**Proteome of Bacteroides uniformis type strain after short exposure to dicumarol, erythromycin or both**

Bacteroides uniformis type strain cells were grown anaerobically in mGAM medium to mid-exponential phase, then exposed for 30 minutes to dicumarol, to 0.65 µM erythromycin, to both, or left untreated. Dicumarol, an anticoagulant, protects this and related gut commensals from macrolide antibiotics such as erythromycin, which blocks the bacterial 50S ribosomal subunit.

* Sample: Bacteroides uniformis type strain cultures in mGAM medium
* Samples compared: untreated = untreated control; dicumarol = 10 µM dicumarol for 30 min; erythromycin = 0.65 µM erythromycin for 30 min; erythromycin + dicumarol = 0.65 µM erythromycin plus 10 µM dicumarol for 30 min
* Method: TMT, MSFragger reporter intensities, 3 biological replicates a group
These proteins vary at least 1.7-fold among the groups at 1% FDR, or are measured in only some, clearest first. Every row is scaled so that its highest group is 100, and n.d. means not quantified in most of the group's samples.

* BACUNI_01927 HlyD family efflux transporter periplasmic adaptor subunit [A7V2Y5]	untreated = 18, dicumarol = 95, erythromycin = 18, erythromycin + dicumarol = 100
* BACUNI_00508 Efflux transporter, RND family, MFP subunit [A7UYY2]	untreated = 18, dicumarol = 100, erythromycin = 18, erythromycin + dicumarol = 90
* BACUNI_01929 ABC transporter, ATP-binding protein [A7V2Y7]	untreated = 20, dicumarol = 100, erythromycin = 21, erythromycin + dicumarol = 90
* BACUNI_01930 Transport permease protein [A7V2Y8]	untreated = 21, dicumarol = 100, erythromycin = 22, erythromycin + dicumarol = 90
* BACUNI_01926 Transporter [A7V2Y4]	untreated = 29, dicumarol = 100, erythromycin = 29, erythromycin + dicumarol = 92
* BACUNI_00510 Efflux transporter, outer membrane factor lipoprotein, NodT family [A7UYY4]	untreated = 30, dicumarol = 100, erythromycin = 30, erythromycin + dicumarol = 89
* BACUNI_01932 ABC-2 type transporter [A7V2Z0]	untreated = 37, dicumarol = 100, erythromycin = 37, erythromycin + dicumarol = 96
* BACUNI_00509 Putative ATP synthase F0, A subunit [A7UYY3]	untreated = 33, dicumarol = 100, erythromycin = 36, erythromycin + dicumarol = 86

Dicumarol, with or without erythromycin, raises two transporter clusters several-fold over untreated cells: an RND-type efflux operon (BACUNI_00508–00510) and an ABC-type efflux cluster (BACUNI_01926–01932). Erythromycin alone gives untreated levels. BACUNI_00509 carries an ATP synthase-like annotation but lies within the RND efflux operon.